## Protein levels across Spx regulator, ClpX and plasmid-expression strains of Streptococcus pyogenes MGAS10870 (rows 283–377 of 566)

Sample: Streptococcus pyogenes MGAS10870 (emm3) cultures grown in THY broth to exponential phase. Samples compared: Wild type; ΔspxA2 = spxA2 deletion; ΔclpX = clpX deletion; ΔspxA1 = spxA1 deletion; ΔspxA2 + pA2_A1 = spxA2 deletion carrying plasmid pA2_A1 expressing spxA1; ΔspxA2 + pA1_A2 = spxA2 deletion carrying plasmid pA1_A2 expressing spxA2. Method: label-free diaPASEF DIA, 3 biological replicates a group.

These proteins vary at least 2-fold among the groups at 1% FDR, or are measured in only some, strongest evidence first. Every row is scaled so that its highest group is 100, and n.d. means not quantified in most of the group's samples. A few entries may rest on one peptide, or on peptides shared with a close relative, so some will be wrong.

| symbol | protein | Wild type | ΔspxA2 | ΔclpX | ΔspxA1 | ΔspxA2 + pA2_A1 | ΔspxA2 + pA1_A2 |
| --- | --- | --- | --- | --- | --- | --- | --- |
| SpyM3_1263 | Putative repressor-phage-associated | 25 | 23 | 41 | 25 | 100 | 62 |
| SpyM3_1605 | Putative repressor | 39 | 80 | 36 | 59 | 100 | 57 |
| tyrS | Tyrosine--tRNA ligase | 85 | 89 | 40 | 68 | 100 | 51 |
| SpyM3_0897 | Stress response regulator gls24 homolog | 63 | 40 | 100 | 71 | 79 | 36 |
| hylA | Extracellular hyaluronate lyase | 82 | 72 | 56 | 29 | 45 | 100 |
| rnc | Ribonuclease 3 | 72 | 38 | 100 | 67 | 35 | 46 |
| SpyM3_1424 | Tail protein | 28 | 24 | 100 | 53 | 31 | 52 |
| SpyM3_1445 | DUF2800 domain-containing protein | 66 | 35 | 100 | 49 | 25 | 79 |
| hutI | Imidazolonepropionase | n.d. | 100 | 14 | n.d. | n.d. | n.d. |
| SpyM3_1444 | Phage protein | 90 | 37 | 100 | 44 | 30 | 97 |
| pyrC | Dihydroorotase | 60 | 37 | 100 | 59 | 38 | 36 |
| cfa | cAMP factor | 55 | 81 | n.d. | 23 | 35 | 100 |
| rpsP | Small ribosomal subunit protein bS16 | 28 | 33 | 41 | 60 | 100 | 37 |
| SpyM3_0990 | Putative esterase | 66 | 54 | 100 | 72 | 27 | 51 |
| infA | Translation initiation factor IF-1 | 53 | 38 | 35 | 24 | 26 | 100 |
| gatC | Glutamyl-tRNA(Gln) amidotransferase subunit C | 28 | 45 | 45 | 53 | 100 | 43 |
| SpyM3_0421 | Hydrolase | 39 | 97 | 31 | 58 | 65 | 100 |
| rimP | Ribosome maturation factor RimP | 67 | 96 | 33 | 50 | 100 | 39 |
| rpsB | Small ribosomal subunit protein uS2 | 45 | 62 | 39 | 65 | 100 | 75 |
| SpyM3_1760 | Cytoplasmic protein | 82 | 43 | 73 | 25 | 29 | 100 |
| pstB2 | Phosphate import ATP-binding protein PstB 2 | 75 | 100 | 42 | 58 | 82 | 88 |
| SpyM3_1431 | Phage protein | 83 | 46 | 36 | 30 | 20 | 100 |
| atmA | Putative amino acid ABC transport substrate-binding protein | 100 | 49 | 73 | 93 | 85 | 45 |
| SpyM3_1210 | Phage protein | 59 | 21 | 27 | 100 | 22 | 40 |
| cbf | Putative CMP-binding factor | 58 | 42 | 100 | 62 | 38 | 36 |
| tig | Trigger factor | 37 | 45 | 62 | 67 | 100 | 39 |
| pstB1 | Phosphate import ATP-binding protein PstB 1 | 75 | 100 | 42 | 59 | 75 | 81 |
| SpyM3_0548 | TBC1 domain family member 8B | 90 | 38 | 100 | 82 | 44 | 39 |
| SpyM3_1226 | Phage protein | 56 | 32 | 30 | 100 | 44 | 42 |
| pyrE | Orotate phosphoribosyltransferase | 48 | 97 | 38 | 76 | 85 | 100 |
| SpyM3_1429 | Major capsid protein | 29 | 41 | 100 | 70 | 30 | 78 |
| rplA | Large ribosomal subunit protein uL1 | 39 | 69 | 45 | 84 | 100 | 58 |
| SpyM3_1249 | Single-stranded DNA-binding protein | 81 | 29 | 100 | 24 | 39 | 40 |
| rpmC | Large ribosomal subunit protein uL29 | 33 | 36 | 28 | 45 | 65 | 100 |
| SpyM3_0416 | DUF3270 family protein | n.d. | 29 | 100 | 23 | 43 | n.d. |
| groEL | Chaperonin GroEL | 50 | 73 | 55 | 72 | 100 | 43 |
| sdhA | L-serine dehydratase | 48 | 80 | 51 | 59 | 96 | 100 |
| gmk | Guanylate kinase | 65 | 100 | 37 | 50 | 58 | 76 |
| prgA | Putative surface exclusion protein | 100 | 55 | 47 | 33 | 61 | 96 |
| pfl | Formate acetyltransferase | 54 | 45 | 100 | 82 | 59 | 50 |
| SpyM3_0750 | Putative NADH dehydrogenase | 66 | 45 | 100 | 73 | 39 | 45 |
| rpmF | Large ribosomal subunit protein bL32 | 35 | 29 | 34 | 55 | 100 | 31 |
| SpyM3_0773 | Class B acid phosphatase | 75 | 55 | 100 | 75 | 41 | 42 |
| SpyM3_0317 | Manganese transport regulator | 54 | 39 | 100 | 72 | 45 | 37 |
| SpyM3_0295 | Putative arsenate reductase | 42 | 79 | 30 | 51 | 100 | 82 |
| emm3 | Antiphagocytic M protein, type 3 | 85 | 56 | 50 | 32 | 51 | 100 |
| nrdR | Transcriptional repressor NrdR | 60 | 67 | 41 | 48 | 100 | 99 |
| SpyM3_0529 | Putative glycosyl transferase | 51 | 45 | 100 | 70 | 45 | 51 |
| mscL | Large-conductance mechanosensitive channel | 65 | 32 | 100 | 37 | 41 | 30 |
| SpyM3_0264 | Phosphoesterase | 100 | 63 | 100 | 37 | 36 | 86 |
| SpyM3_0489 | Endonuclease/exonuclease/phosphatase domain-containing protein | 69 | 85 | 38 | 36 | 34 | 100 |
| pgmA | Phosphoglucomutase | 67 | 58 | 100 | 74 | 76 | 43 |
| SpyM3_1278 | Aldose 1-epimerase | 32 | 41 | 37 | 57 | 86 | 100 |
| rplR | Large ribosomal subunit protein uL18 | 39 | 47 | 35 | 66 | 100 | 31 |
| cysM | Cysteine synthase | 59 | 46 | 38 | 100 | 65 | 42 |
| fmt | Methionyl-tRNA formyltransferase | 68 | 100 | 34 | 62 | 69 | 82 |
| SpyM3_1161 | Putative amino acid ABC transporter (Permease protein) | 28 | 100 | n.d. | 33 | 71 | 74 |
| pulA | pullulanase | 88 | 42 | 87 | 38 | 38 | 100 |
| SpyM3_0791 | ABC-type quaternary amine transporter | 27 | 33 | 100 | 68 | 69 | 34 |
| dppB | Putative dipeptide ABC transporter, permease protein | 100 | 38 | 51 | 69 | 21 | 40 |
| SpyM3_1338 | VRR-NUC domain-containing protein | n.d. | n.d. | 100 | 22 | n.d. | n.d. |
| citF | Citrate lyase alpha chain | 34 | 100 | 31 | 33 | 54 | 60 |
| glmU | Bifunctional protein GlmU | 54 | 44 | 43 | 47 | 100 | 55 |
| rplT | Large ribosomal subunit protein bL20 | 36 | 55 | 40 | 70 | 100 | 55 |
| SpyM3_1251 | Phage protein | 89 | 24 | 100 | 35 | 38 | 55 |
| pepX | Xaa-Pro dipeptidyl-peptidase | 69 | 100 | 39 | 65 | 68 | 73 |
| glpF.2 | Putative glycerol uptake facilitator protein | 23 | 100 | 39 | 76 | 73 | 68 |
| SpyM3_1433 | Phage head morphogenesis domain-containing protein | 47 | 28 | 100 | 58 | 28 | 78 |
| pstS | Phosphate-binding protein | 73 | 79 | 42 | 61 | 92 | 100 |
| rplD | Large ribosomal subunit protein uL4 | 31 | 68 | 47 | 76 | 100 | 53 |
| int315.5 | Putative phage integrase-phage-associated | 63 | 31 | 100 | 54 | 33 | 33 |
| sclB | Collagen-like protein SclB | 82 | 61 | 41 | 36 | 50 | 100 |
| pbp1B | Putative penicillin-binding protein 1b | 82 | 42 | 100 | 74 | 40 | 64 |
| lacF | PTS system lactose-specific EIIA component | 25 | 34 | 31 | 41 | 100 | 62 |
| guaC | GMP reductase | 34 | n.d. | 100 | 35 | n.d. | 37 |
| SpyM3_1268 | Thioredoxin domain-containing protein | 54 | 81 | 25 | 39 | 66 | 100 |
| SpyM3_0419 | Transcriptional coactivator p15 (PC4) C-terminal domain-containing protein | 67 | 40 | 100 | 70 | 44 | 51 |
| mrnC | Mini-ribonuclease 3 | 60 | 62 | 24 | 48 | 100 | 47 |
| SpyM3_0755 | serine-type D-Ala-D-Ala carboxypeptidase | 100 | 25 | 65 | 40 | 35 | 57 |
| rplU | Large ribosomal subunit protein bL21 | 55 | 61 | 43 | 58 | 100 | 45 |
| SpyM3_1089 | Putative transcriptional regulator | 53 | 75 | 46 | 62 | 100 | 45 |
| SpyM3_1618 | Putative glycoprotein endopeptidase | 69 | 100 | 34 | 47 | 53 | 88 |
| atoB | acetyl-CoA C-acetyltransferase | 80 | 45 | 100 | 84 | 56 | 53 |
| SpyM3_0542 | Methyltransferase | 65 | 78 | 29 | 73 | 100 | 65 |
| sdhB | L-serine deaminase | 65 | 94 | 45 | 49 | 78 | 100 |
| tal | Probable transaldolase | 32 | 100 | 71 | 68 | 52 | 62 |
| SpyM3_0314 | Foldase | 71 | 31 | 100 | 72 | 74 | 42 |
| SpyM3_0895 | Stress response regulator gls24 homolog | 65 | 44 | 100 | 51 | 58 | 39 |
| rplO | Large ribosomal subunit protein uL15 | 42 | 43 | 38 | 54 | 100 | 44 |
| int315.4 | Putative integrase-phage-associated | n.d. | 24 | 100 | n.d. | n.d. | n.d. |
| tsf | Elongation factor Ts | 45 | 61 | 51 | 64 | 100 | 42 |
| rplQ | Large ribosomal subunit protein bL17 | 56 | 62 | 44 | 62 | 100 | 58 |
| SpyM3_0126 | Putative ABC transporter | 81 | 37 | 100 | 74 | 61 | 45 |
| SpyM3_0536 | LysM domain-containing protein | 54 | 36 | 100 | 73 | 48 | 43 |
| mutM | Formamidopyrimidine-DNA glycosylase | 61 | 49 | 100 | 80 | 40 | 44 |